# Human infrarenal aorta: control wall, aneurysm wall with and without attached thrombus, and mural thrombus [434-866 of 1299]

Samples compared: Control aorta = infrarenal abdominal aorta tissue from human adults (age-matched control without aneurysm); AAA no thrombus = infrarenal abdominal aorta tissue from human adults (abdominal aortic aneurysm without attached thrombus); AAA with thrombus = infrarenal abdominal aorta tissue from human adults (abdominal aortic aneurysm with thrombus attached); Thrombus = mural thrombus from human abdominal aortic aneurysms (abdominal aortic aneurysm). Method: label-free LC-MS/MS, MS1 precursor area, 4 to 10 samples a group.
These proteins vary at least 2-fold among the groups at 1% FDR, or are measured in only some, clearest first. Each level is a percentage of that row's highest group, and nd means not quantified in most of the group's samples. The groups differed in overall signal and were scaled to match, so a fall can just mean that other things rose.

| Gene | Accession | Control aorta | AAA no thrombus | AAA with thrombus | Thrombus |
| --- | --- | --- | --- | --- | --- |
| HSD17B10 | Q99714 | 65 | 100 | 12 | nd |
| AZGP1 | P25311 | 5 | 11 | 63 | 100 |
| HPX | P02790 | 7 | 8 | 83 | 100 |
| SERPINA1 | P01009 | 7 | 10 | 100 | 97 |
| KANK2 | Q63ZY3 | 100 | 41 | 20 | 10 |
| MARCKSL1 | P49006 | 8 | 100 | nd | nd |
| MAPK1 | P28482 | 100 | 41 | 29 | 14 |
| SSR1 | P43307 | 43 | 100 | 38 | 11 |
| SERPINA3 | P01011 | 9 | 4 | 100 | 73 |
| GMFG | O60234 | 12 | 67 | 60 | 100 |
| ITGA1 | P56199 | 100 | 22 | 29 | 9 |
| GC | D6RF35 | 6 | 12 | 90 | 100 |
| PPP1R12B | F8W8M3 | 100 | 13 | 10 | nd |
| C1R | P00736 | 5 | 9 | 100 | 61 |
| S100A13 | Q99584 | 100 | 75 | 8 | nd |
| F13A1 | P00488 | 17 | 35 | 72 | 100 |
| ATP1A1 | P05023 | 100 | 45 | 21 | 15 |
| KTN1 | Q86UP2 | 100 | 85 | 19 | 14 |
| SNCA | P37840 | 17 | 31 | 53 | 100 |
| PALM2AKAP2 | Q9Y2D5 | 100 | 18 | 44 | 14 |
| DHRS7 | Q9Y394 | 18 | 34 | 100 | 79 |
| TIMP3 | P35625 | 7 | 36 | 100 | 18 |
| ADH5 | P11766 | 100 | 20 | 19 | 21 |
| CHMP4B | Q9H444 | 100 | 29 | 20 | 13 |
| HEBP2 | Q9Y5Z4 | 100 | 27 | 34 | 14 |
| ALAD | P13716 | 16 | 37 | 62 | 100 |
| ITGA2 | P17301 | 10 | 16 | 57 | 100 |
| CA3 | P07451 | 8 | 22 | 23 | 100 |
| NNMT | P40261 | 100 | 80 | 27 | 13 |
| H1-3 | P16402 | 11 | 100 | 25 | 23 |
| ITIH5 | Q86UX2 | 100 | 16 | nd | 25 |
| ALDH7A1 | P49419 | 100 | 45 | 16 | 20 |
| H1-10 | Q92522 | 22 | 100 | 13 | 10 |
| HSPB6 | O14558 | 100 | 24 | 26 | nd |
| SH3GLB2 | Q9NR46 | 100 | 24 | 13 | 29 |
| SERPINC1 | P01008 | 6 | 10 | 87 | 100 |
| HNRNPU | Q00839 | 84 | 100 | 25 | 16 |
| AKR1C3 | P42330 | 100 | 8 | 14 | 21 |
| PABPC1 | P11940 | 58 | 85 | 100 | 13 |
| C8A | P07357 | 5 | 10 | 100 | 31 |
| ACYP1 | G3V2U7 | 21 | 14 | nd | 100 |
| TXNDC5 | Q8NBS9 | 38 | 100 | 27 | 12 |
| HSPA5 | P11021 | 100 | 31 | 18 | 16 |
| IGFBP7 | Q16270 | 100 | 31 | 22 | 12 |
| SLC3A2 | P08195 | 12 | 100 | 90 | 73 |
| GULP1 | Q9UBP9 | 100 | 11 | nd | nd |
| HPCAL1 | P37235 | 12 | 49 | nd | 100 |
| ASPN | Q9BXN1 | 12 | 100 | 65 | 7 |
| PPP1R12C | Q9BZL4 | 100 | 11 | nd | nd |
| EIF4A3 | P38919 | 8 | nd | nd | 100 |
| NID2 | Q14112 | 7 | 100 | 16 | nd |
| SERPINB6 | P35237 | 100 | 17 | 72 | 15 |
| SNX18 | Q96RF0 | 100 | 16 | 21 | 14 |
| GGH | Q92820 | 10 | 23 | 100 | 48 |
| PGM5 | Q15124 | 100 | 11 | 32 | 18 |
| TPM3 | J3KN67 | 15 | 70 | 33 | 100 |
| PACSIN2 | Q9UNF0 | 100 | 64 | 15 | 39 |
| BANF1 | O75531 | 100 | 60 | 64 | 11 |
| PLOD1 | Q02809 | 5 | 17 | 100 | nd |
| RRBP1 | Q9P2E9 | 39 | 100 | 29 | 9 |
| SNX2 | O60749 | 100 | 98 | 59 | 16 |
| PLD3 | Q8IV08 | 10 | 48 | 100 | 80 |
| ABI3BP | D3YTG3 | 100 | 76 | 44 | 11 |
| ROCK1 | Q13464 | 8 | 13 | 100 | 74 |
| HLA-B | P01889 | 8 | 57 | 100 | 60 |
| IQGAP2 | Q13576 | 13 | 100 | 23 | 83 |
| LRP1 | Q07954 | 100 | 60 | 46 | 21 |
| CISD2 | D6RCF4 | 18 | 54 | 49 | 100 |
| ARG1 | P05089 | 11 | 35 | 100 | 75 |
| B4GALT1 | P15291 | 16 | 59 | nd | 100 |
| SNRNP200 | O75643 | 18 | 100 | nd | nd |
| TPT1 | Q5W0H4 | 100 | 45 | 41 | 21 |
| WASL | O00401 | 100 | 13 | nd | nd |
| DCN | P07585 | 48 | 100 | 40 | 8 |
| SMS | P52788 | 100 | 32 | 31 | 17 |
| OLFM4 | Q6UX06 | 9 | 18 | 100 | 66 |
| ICAM1 | P05362 | 14 | 100 | 45 | 28 |
| DERA | Q9Y315 | 13 | 39 | 32 | 100 |
| CFB | B4E1Z4 | 8 | 9 | 100 | 75 |
| PPP2R2A | P63151 | 9 | 19 | 100 | 66 |
| SEPTIN2 | Q15019 | 100 | 65 | 19 | 15 |
| CBR1 | P16152 | 100 | 35 | 23 | 13 |
| CTPS2 | Q9NRF8 | 23 | 9 | nd | 100 |
| PARVA | J3KNQ4 | 100 | 16 | 15 | 30 |
| FUS | P35637 | 33 | 100 | 36 | 9 |
| EMILIN1 | Q9Y6C2 | 56 | 100 | 60 | 11 |
| PRPH | P41219 | 4 | 16 | 100 | 36 |
| HPRT1 | P00492 | 18 | 34 | 58 | 100 |
| FKBP3 | Q00688 | 100 | 96 | 42 | 20 |
| PRRC1 | Q96M27 | 10 | 19 | nd | 100 |
| LPA | P08519 | 2 | 15 | 100 | 13 |
| HMGN1 | A6NEL0 | 7 | 100 | 21 | 23 |
| ANXA2 | P07355 | 100 | 90 | 47 | 13 |
| AAMDC | E9PNP3 | 100 | 18 | 16 | 12 |
| LAMA2 | P24043 | 3 | nd | 100 | 48 |
| RPS10 | P46783 | 69 | 100 | 60 | 14 |
| S100A6 | P06703 | 100 | 19 | 27 | 47 |
| AMBP | P02760 | 10 | 11 | 100 | 54 |
| XRCC5 | P13010 | 65 | 100 | 38 | 17 |
| HADHB | P55084 | 77 | 100 | 30 | 20 |
| HDGFL3 | Q9Y3E1 | 11 | 14 | 63 | 100 |
| TPD52L2 | O43399 | 100 | 48 | 28 | 17 |
| PTPRJ | Q12913 | nd | 5 | nd | 100 |
| APCS | P02743 | 7 | 7 | 100 | 18 |
| SMOC2 | Q9H3U7 | 100 | 15 | 27 | 29 |
| VAT1L | Q9HCJ6 | 19 | 6 | 100 | 50 |
| CYB5R1 | Q9UHQ9 | 100 | 51 | 24 | 21 |
| CASP1 | P29466 | 18 | 100 | 55 | 52 |
| RPS25 | P62851 | 54 | 100 | 48 | 19 |
| MAN1A1 | P33908 | 5 | 12 | 100 | 25 |
| GPC6 | Q9Y625 | 100 | 9 | nd | nd |
| LANCL1 | O43813 | 15 | nd | 100 | nd |
| CTSA | X6R8A1 | 13 | 32 | 100 | 50 |
| CORO7 | P57737 | 8 | 100 | 33 | 33 |
| SQOR | Q9Y6N5 | 86 | 100 | 29 | 19 |
| FLOT1 | O75955 | 13 | 36 | 23 | 100 |
| KCTD12 | Q96CX2 | 47 | 100 | 23 | 18 |
| SERPINA5 | P05154 | 26 | 9 | 100 | 63 |
| WDR44 | Q5JSH3 | 15 | 6 | nd | 100 |
| RALY | Q9UKM9 | 38 | 100 | 48 | 10 |
| MAPRE2 | Q15555 | 43 | 16 | 20 | 100 |
| SRSF6 | Q13247 | 64 | 100 | 49 | 15 |
| RPL4 | P36578 | 50 | 100 | 32 | 15 |
| EHD4 | Q9H223 | 16 | 25 | 54 | 100 |
| ASL | P04424 | 16 | 8 | 100 | 57 |
| CLU | P10909 | 7 | 6 | 100 | 32 |
| SNX1 | Q13596 | 64 | 45 | 100 | 10 |
| CCDC22 | O60826 | 9 | 24 | 100 | 52 |
| ENAH | Q8N8S7 | 100 | 23 | 18 | nd |
| CTSH | P09668 | 15 | 85 | 100 | nd |
| LBP | P18428 | 12 | 10 | 100 | 57 |
| C1S | P09871 | 6 | 9 | 100 | 59 |
| WFS1 | O76024 | 38 | 13 | 34 | 100 |
| MMP8 | P22894 | 5 | 11 | 76 | 100 |
| AHNAK | Q09666 | 11 | 15 | 69 | 100 |
| LIMS2 | Q7Z4I7 | 100 | 11 | 17 | 71 |
| PARP1 | P09874 | 15 | 100 | 86 | 28 |
| RPS13 | P62277 | 51 | 100 | 38 | 13 |
| SFRP2 | Q96HF1 | 7 | 100 | 59 | nd |
| ENOPH1 | Q9UHY7 | 100 | 24 | 22 | 16 |
| DOK2 | O60496 | 16 | 72 | 56 | 100 |
| OAF | Q86UD1 | 9 | 28 | 100 | 62 |
| RPN2 | P04844 | 56 | 100 | 24 | 15 |
| STXBP2 | Q15833 | 19 | 22 | 13 | 100 |
| HNRNPH1 | G8JLB6 | 61 | 100 | 28 | 14 |
| PCOLCE2 | Q9UKZ9 | 15 | 13 | 100 | 82 |
| NUMA1 | Q14980 | 10 | 100 | 29 | 23 |
| PTPRG | P23470 | 45 | 16 | nd | 100 |
| RPL28 | H0YKD8 | 45 | 100 | 12 | 8 |
| EVL | Q9UI08 | 10 | 100 | nd | nd |
| GCLM | P48507 | 14 | 40 | 41 | 100 |
| HSPA1A | P08107 | 100 | 38 | 21 | 32 |
| TUBA4A | P68366 | 76 | 42 | 8 | 100 |
| FARSB | Q9NSD9 | 73 | 100 | 18 | 16 |
| HP1BP3 | Q5SSJ5 | 36 | 100 | 8 | 15 |
| RAB23 | Q9ULC3 | 100 | 14 | nd | nd |
| RPL22 | P35268 | 100 | 89 | 50 | 17 |
| TRIP10 | Q15642 | 100 | 22 | 19 | 15 |
| FCGR2B | P31994 | 13 | 59 | 100 | nd |
| STUB1 | Q9UNE7 | 29 | 13 | 37 | 100 |
| PPFIBP1 | Q86W92 | 57 | 25 | 16 | 100 |
| ILF2 | Q12905 | 26 | 100 | 42 | 18 |
| EOGT | Q5NDL2 | 100 | 15 | nd | nd |
| KPNA4 | O00629 | 100 | 13 | nd | nd |
| SPARCL1 | Q14515 | 100 | 10 | 8 | 34 |
| PEF1 | Q9UBV8 | 100 | 35 | 24 | 27 |
| GSTT1 | P30711 | 100 | 14 | 15 | 5 |
| AKR1B1 | P15121 | 100 | 96 | 95 | 23 |
| RALB | P11234 | 39 | 100 | 14 | 83 |
| ACTA2 | P62736 | 100 | 34 | 24 | 33 |
| UTRN | P46939 | 22 | 27 | 56 | 100 |
| CD34 | P28906 | 100 | 38 | 36 | 16 |
| UNC45A | Q9H3U1 | 37 | 9 | 100 | 37 |
| SERPINE2 | P07093 | 13 | 100 | 99 | 70 |
| TBCB | Q99426 | 16 | 8 | 100 | 65 |
| PPIL3 | H7BZ14 | 45 | 100 | 18 | nd |
| ENO2 | P09104 | 100 | 12 | 57 | 25 |
| SFXN1 | Q9H9B4 | 20 | 100 | nd | 22 |
| HSPE1 | P61604 | 59 | 100 | 33 | 18 |
| STK38L | Q9Y2H1 | 100 | 10 | 71 | 40 |
| CHST14 | Q8NCH0 | 100 | 11 | nd | nd |
| PURA | Q00577 | 100 | 37 | 12 | 38 |
| ATP5PO | P48047 | 98 | 100 | 31 | 25 |
| COL14A1 | Q05707 | 100 | 64 | 38 | 15 |
| FLNC | Q14315 | 100 | 20 | 24 | 31 |
| VIM | P08670 | 100 | 67 | 54 | 19 |
| UBE2O | Q9C0C9 | 13 | 30 | 49 | 100 |
| CCDC80 | Q76M96 | 12 | 100 | 86 | nd |
| NONO | Q15233 | 40 | 100 | 25 | 10 |
| CRP | P02741 | 16 | 6 | 100 | 62 |
| ACO2 | A2A274 | 55 | 100 | 58 | 18 |
| WBP2 | Q969T9 | 17 | 29 | 28 | 100 |
| MYOF | Q9NZM1 | 100 | 65 | 31 | 19 |
| PDLIM5 | Q96HC4 | 100 | 32 | 32 | 15 |
| CNTN1 | Q12860 | 100 | 15 | nd | nd |
| OXR1 | Q8N573 | 100 | 15 | nd | nd |
| NAP1L1 | P55209 | 26 | 33 | 33 | 100 |
| S100A10 | P60903 | 95 | 100 | 39 | 17 |
| LTBP4 | Q8N2S1 | 100 | nd | 17 | 76 |
| DOCK2 | Q92608 | 6 | 19 | 100 | 27 |
| FKBP4 | Q02790 | 7 | 22 | 44 | 100 |
| COL3A1 | P02461 | 86 | 100 | 37 | 16 |
| RBBP7 | Q16576 | 10 | nd | 100 | 97 |
| PDLIM1 | O00151 | 100 | 25 | 19 | 21 |
| EEF2 | P13639 | 94 | 100 | 54 | 19 |
| BCAP29 | Q9UHQ4 | 100 | 24 | 16 | nd |
| SUB1 | P53999 | 39 | 100 | 57 | 12 |
| B2M | F5H6I0 | 17 | 48 | 66 | 100 |
| ACTL6A | O96019 | 16 | 100 | nd | nd |
| SLK | Q9H2G2 | 31 | 11 | 17 | 100 |
| SIRPA | P78324 | 17 | 36 | 36 | 100 |
| ANP32A | P39687 | 38 | 100 | 31 | 18 |
| LAMA4 | Q16363 | 10 | 100 | 43 | 11 |
| IMMT | Q16891 | 50 | 91 | 100 | 20 |
| LMNB2 | J9JID7 | 11 | 100 | 42 | 40 |
| NT5DC1 | Q5TFE4 | 26 | 17 | 100 | 60 |
| EPB41L2 | E9PHY5 | 83 | 100 | 35 | 20 |
| FUCA1 | P04066 | 13 | 30 | 73 | 100 |
| ANXA5 | P08758 | 100 | 44 | 28 | 16 |
| ANO6 | Q4KMQ2 | 100 | 14 | nd | nd |
| SARS | Q5T5C7 | 100 | 61 | 67 | 23 |
| PRKCB | P05771 | 6 | 18 | 100 | 33 |
| HLA-DRA | P01903 | 23 | 100 | 74 | 14 |
| ARF4 | P18085 | 80 | 90 | 100 | 17 |
| ERGIC1 | Q969X5 | 92 | 100 | 23 | 24 |
| FABP3 | P05413 | 100 | 22 | 23 | nd |
| GNAO1 | P09471 | 35 | 9 | 100 | nd |
| SCRN1 | Q12765 | 100 | 29 | 37 | 20 |
| NHLRC2 | Q8NBF2 | 100 | 25 | 18 | 23 |
| FLOT2 | E7EMK3 | 17 | 40 | 20 | 100 |
| ATP1B1 | P05026 | 100 | 13 | nd | nd |
| HMGB2 | P26583 | 27 | 94 | 18 | 100 |
| CDH2 | P19022 | nd | 12 | 100 | nd |
| ARPC1B | O15143 | 21 | 32 | 54 | 100 |
| PDCL3 | Q9H2J4 | 14 | nd | 100 | nd |
| PAWR | Q96IZ0 | 100 | 12 | 28 | nd |
| FN3K | Q9H479 | 12 | 14 | 18 | 100 |
| RPS18 | P62269 | 44 | 100 | 43 | 15 |
| SRGAP2 | O75044 | 11 | 10 | 100 | nd |
| ATG7 | O95352 | 21 | 29 | 89 | 100 |
| TCOF1 | E9PHK9 | 8 | 39 | 100 | nd |
| FKBP10 | Q96AY3 | 9 | 11 | 100 | 7 |
| IDH2 | P48735 | 21 | 100 | 37 | 78 |
| CBR3 | O75828 | 37 | 10 | nd | 100 |
| DNM1L | O00429 | 66 | 36 | 7 | 100 |
| DCUN1D1 | Q96GG9 | 20 | 41 | 26 | 100 |
| SDHA | P31040 | 50 | 100 | 36 | 17 |
| GPX1 | P07203 | 25 | 58 | 58 | 100 |
| GBA1 | P04062 | 14 | 54 | 67 | 100 |
| TUBB4A | P04350 | 100 | 56 | 33 | 10 |
| GART | P22102 | 11 | 21 | 85 | 100 |
| POSTN | Q15063 | 26 | 100 | 43 | 8 |
| RPL12 | P30050 | 61 | 100 | 34 | 12 |
| SERPINF1 | P36955 | 17 | 26 | 100 | 42 |
| GBE1 | Q04446 | 100 | 30 | 25 | 23 |
| PSMA5 | P28066 | 28 | 40 | 61 | 100 |
| NCEH1 | J3KN69 | 15 | 66 | 100 | 72 |
| ARFGAP3 | Q9NP61 | 55 | 13 | 100 | 50 |
| CUTA | O60888 | 100 | 20 | 25 | 20 |
| ENSA | Q5T5H1 | 100 | 19 | 29 | nd |
| MMRN2 | Q9H8L6 | nd | 12 | 73 | 100 |
| FAM114A1 | Q8IWE2 | 49 | 11 | 100 | 28 |
| TAP1 | Q03518 | 20 | 100 | nd | nd |
| RRAS2 | P62070 | 100 | 20 | nd | nd |
| C2 | P06681 | 9 | 11 | 100 | 78 |
| LRG1 | P02750 | 12 | 13 | 100 | 76 |
| CDS2 | O95674 | 100 | 37 | 21 | nd |
| IFI16 | Q16666 | 16 | 100 | nd | nd |
| DUSP3 | P51452 | 100 | 21 | 19 | 18 |
| QSOX1 | O00391 | 19 | 19 | 100 | 50 |
| ACLY | P53396 | 29 | 32 | 71 | 100 |
| SHMT2 | P34897 | 20 | 100 | 41 | 38 |
| ITGAV | P06756 | 100 | 54 | 51 | 18 |
| AIFM1 | O95831 | 60 | 100 | 71 | 18 |
| PSMB9 | P28065 | 18 | 100 | 49 | 54 |
| SRSF3 | P84103 | 58 | 100 | 21 | 14 |
| RPS14 | P62263 | 77 | 100 | 27 | nd |
| TMOD3 | Q9NYL9 | 23 | 100 | 21 | 65 |
| SLC39A14 | Q15043 | 100 | 83 | 24 | nd |
| MYO1C | O00159 | 100 | 71 | 20 | 20 |
| SPAG9 | O60271 | 42 | 14 | 100 | nd |
| HBQ1 | P09105 | nd | 22 | 50 | 100 |
| TLN1 | Q9Y490 | 65 | 27 | 26 | 100 |
| PRPSAP2 | O60256 | 17 | 54 | nd | 100 |
| NOP58 | Q9Y2X3 | 13 | 100 | nd | nd |
| GIMAP4 | G5E9W9 | 16 | 100 | 65 | nd |
| HDLBP | Q00341 | 100 | 91 | 21 | nd |
| SPCS3 | P61009 | 20 | 100 | 76 | 22 |
| METAP1 | P53582 | 19 | 7 | nd | 100 |
| SPTBN1 | Q01082 | 68 | 100 | 23 | 21 |
| BCAM | P50895 | 100 | 36 | 34 | 22 |
| SPP2 | Q13103 | 9 | 65 | 100 | 43 |
| COL6A2 | P12110 | 54 | 100 | 32 | 12 |
| CALU | O43852 | 100 | 52 | 53 | 23 |
| GP5 | P40197 | 9 | 10 | 23 | 100 |
| CTSS | P25774 | 24 | 84 | 89 | 100 |
| ATP6V0D1 | F5GYQ1 | 12 | 21 | 100 | 48 |
| LGALS9 | O00182 | 9 | 35 | 100 | nd |
| ARHGEF17 | Q96PE2 | 13 | nd | 100 | nd |
| CCDC6 | Q16204 | 100 | 18 | nd | nd |
| RCN1 | Q15293 | 100 | 93 | 89 | 30 |
| NCS1 | P62166 | 15 | nd | nd | 100 |
| RPS6 | P62753 | 31 | 100 | 43 | 19 |
| SH3GLB1 | Q9Y371 | 100 | 42 | 31 | 27 |
| EFEMP2 | O95967 | 20 | 8 | 100 | 12 |
| PYGB | P11216 | 100 | 23 | 21 | 25 |
| RAB27A | P51159 | 22 | 61 | 25 | 100 |
| DDOST | P39656 | 15 | 29 | 100 | 32 |
| SFRP1 | Q8N474 | 100 | 12 | 37 | 44 |
| LIMS1 | P48059 | 57 | 27 | 22 | 100 |
| PGM3 | O95394 | 14 | nd | 100 | nd |
| TIMP1 | P01033 | 11 | 34 | 100 | 96 |
| GAMT | Q14353 | 18 | nd | 26 | 100 |
| VASP | P50552 | 53 | 44 | 18 | 100 |
| PSMA6 | G3V5Z7 | 28 | 46 | 42 | 100 |
| GALNT2 | Q10471 | 100 | 37 | 24 | 37 |
| CAPN1 | P07384 | 25 | 33 | 43 | 100 |
| ITGA7 | Q13683 | 100 | 27 | 22 | 10 |
| SEPTIN8 | Q92599 | 100 | 56 | 38 | 13 |
| PRCP | P42785 | 20 | 88 | 100 | 36 |
| NOL3 | O60936 | 100 | 25 | nd | nd |
| ADSL | P30566 | 18 | 27 | 23 | 100 |
| GFAP | P14136 | 12 | nd | 100 | nd |
| JUP | P14923 | 20 | 17 | 38 | 100 |
| ERH | P84090 | 50 | 100 | 40 | 15 |
| PYCARD | Q9ULZ3 | 25 | 87 | 59 | 100 |
| DMD | P11532 | 100 | 32 | 44 | 28 |
| ILK | Q13418 | 100 | 23 | 60 | 60 |
| SSBP1 | Q04837 | 62 | 100 | 27 | 23 |
| TFRC | P02786 | 18 | 32 | 78 | 100 |
| RPL18A | Q02543 | 59 | 100 | 25 | 18 |
| ENPP1 | P22413 | 100 | 12 | 38 | nd |
| ARHGAP1 | Q07960 | 100 | 44 | 35 | 28 |
| ACTN4 | O43707 | 100 | 38 | 20 | 30 |
| HARS1 | P12081 | 100 | 93 | 23 | 27 |
| THY1 | E9PNQ8 | 13 | 100 | 29 | nd |
| FMOD | Q06828 | 100 | 25 | 30 | nd |
| MVP | Q14764 | 68 | 100 | 32 | 22 |
| DAPK3 | O43293 | 100 | 20 | nd | nd |
| PRPS1 | P60891 | 28 | 40 | 40 | 100 |
| RAB34 | J3KQW8 | 60 | 19 | 100 | 26 |
| YWHAQ | P27348 | 100 | 36 | 34 | 20 |
| PIP4K2A | P48426 | 43 | 64 | 20 | 100 |
| ATG3 | Q9NT62 | 26 | 23 | 100 | 65 |
| BROX | Q5VW32 | 100 | 18 | 24 | 71 |
| COL15A1 | P39059 | 39 | 100 | 73 | 16 |
| ANXA3 | P12429 | 29 | 14 | 13 | 100 |
| PTMS | P20962 | 100 | 40 | 43 | nd |
| PLTP | B3KUE5 | 11 | 19 | 100 | 51 |
| EEA1 | Q15075 | 100 | 64 | 83 | 17 |
| IQGAP1 | P46940 | 100 | 84 | 62 | 27 |
| ITSN1 | E9PD98 | 20 | nd | 100 | 95 |
| RAB5A | P20339 | 100 | 46 | nd | 29 |
| RPLP1 | P05386 | 94 | 100 | 66 | 27 |
| NACA | E9PAV3 | 100 | 98 | 13 | nd |
| GMPR | P36959 | 26 | 30 | 37 | 100 |
| GATD3 | P0DPI2 | 78 | 100 | 32 | 23 |
| IFITM3 | Q01628 | 100 | 62 | 35 | 23 |
| OMD | Q99983 | 21 | 14 | 100 | 90 |
| NID1 | P14543 | 26 | 100 | 75 | 94 |
| OLA1 | J3KQ32 | 27 | 23 | 67 | 100 |
| CDIPT | B3KY94 | 100 | 98 | 24 | 29 |
| RMDN1 | Q96DB5 | 22 | 20 | 100 | nd |
| SCARB2 | Q14108 | 72 | 48 | 100 | 15 |
| ARHGAP25 | P42331 | 9 | 33 | 100 | nd |
| SYNPO2 | Q9UMS6 | 100 | 22 | 19 | 27 |
| CD14 | P08571 | 20 | 38 | 100 | 60 |
| STAT1 | P42224 | 49 | 100 | 52 | 17 |
| CAMK2G | Q13555 | 100 | 22 | 37 | nd |
| BZW1 | Q7L1Q6 | 100 | 66 | 44 | 29 |
| GYG1 | P46976 | 100 | 16 | 26 | 30 |
| GNA11 | P29992 | 100 | 51 | 27 | 25 |
| RPL23 | P62829 | 58 | 100 | 47 | 11 |
| SDHB | P21912 | 92 | 100 | 36 | 16 |
| PIP4K2C | Q8TBX8 | 100 | 18 | 36 | nd |
| MYG1 | Q9HB07 | 33 | 24 | nd | 100 |
| GLB1 | P16278 | 18 | 43 | 71 | 100 |
| CRLF3 | Q8IUI8 | 17 | 35 | 51 | 100 |
| UQCRC2 | P22695 | 38 | 100 | 15 | 41 |
| RSU1 | Q15404 | 100 | 20 | 38 | 52 |
| CTSB | P07858 | 20 | 48 | 56 | 100 |
| ATP2B4 | P23634 | 100 | 46 | 26 | 18 |
| AKR1A1 | P14550 | 100 | 62 | 34 | 17 |
| M6PR | P20645 | 28 | 40 | 49 | 100 |
| MMP2 | P08253 | 100 | 29 | 17 | 45 |
| GYPA | P02724 | nd | 12 | 29 | 100 |
| LAP3 | P28838 | 47 | 100 | 41 | 17 |
| SND1 | Q7KZF4 | 13 | 30 | 100 | 54 |
| PICALM | Q13492 | 100 | 57 | 24 | 27 |
| NRP1 | O14786 | 19 | 60 | 54 | 100 |
| LYPLA2 | O95372 | 11 | 13 | 100 | nd |
| RPS28 | P62857 | 87 | 100 | 35 | 25 |
| RPLP2 | P05387 | 58 | 100 | 43 | 25 |
| ALDH16A1 | Q8IZ83 | 22 | 53 | nd | 100 |
| ACOT9 | Q9Y305 | 75 | 74 | 100 | 25 |
| NOP56 | O00567 | 12 | 100 | nd | nd |
| HNRNPC | P07910 | 41 | 100 | 75 | 26 |
| TUFM | P49411 | 40 | 100 | 28 | 24 |
| NQO1 | P15559 | 100 | 16 | 27 | 15 |
| SLC25A1 | P53007 | 98 | 100 | 32 | 34 |
| LGALS7 | P47929 | 15 | nd | 100 | 67 |
| DIAPH1 | H9KV28 | 21 | 42 | 43 | 100 |
| SNRPGP15 | A8MWD9 | 20 | 100 | 21 | nd |
| NPNT | D6RH31 | 14 | nd | 67 | 100 |
| PCBP2 | Q15366 | 100 | 78 | 27 | 54 |
| PYGM | P11217 | 100 | 13 | 24 | 63 |
| TGFBI | G8JLA8 | 18 | 100 | 68 | 23 |
| RPL3 | P39023 | 55 | 100 | 72 | 18 |
| CYB5R3 | P00387 | 100 | 59 | 24 | 33 |
| ALDH1L1 | O75891 | 24 | 13 | 63 | 100 |
| SERBP1 | Q8NC51 | 54 | 32 | 100 | 10 |
| SEC22B | O75396 | 72 | 100 | 46 | 28 |
| CDK5RAP3 | Q96JB5 | 73 | 100 | 28 | nd |
| RPS12 | P25398 | 100 | 97 | 35 | 29 |
| DAG1 | Q14118 | 100 | 29 | 22 | 25 |
| CTTN | Q14247 | 100 | 23 | 32 | 74 |
| IMPDH2 | P12268 | 66 | 100 | 20 | 17 |
| ALDH3A2 | P51648 | 100 | 39 | nd | nd |
| ME2 | P23368 | 18 | 100 | 98 | 99 |
| UGGT1 | Q9NYU2 | 32 | 100 | 11 | 41 |
| EML1 | O00423 | 100 | 22 | nd | nd |
| C1QC | P02747 | 21 | 12 | 84 | 100 |
| UBXN1 | Q04323 | 100 | 39 | 26 | nd |
| RAB21 | Q9UL25 | 100 | 44 | 71 | 22 |
| COMMD3 | Q9UBI1 | 100 | 74 | 69 | 25 |
| GPS1 | Q13098 | 21 | 17 | 54 | 100 |
| RPS7 | P62081 | 58 | 100 | 30 | 16 |
| PFDN6 | O15212 | 29 | 23 | 100 | 61 |
| PFKM | P08237 | 100 | 29 | 23 | 69 |
| GSTK1 | Q9Y2Q3 | 18 | 100 | 13 | 31 |
| PRPF19 | Q9UMS4 | 19 | 100 | nd | 51 |
| PFKP | Q01813 | 100 | 40 | 25 | 20 |
| APOOL | Q6UXV4 | 100 | 21 | nd | nd |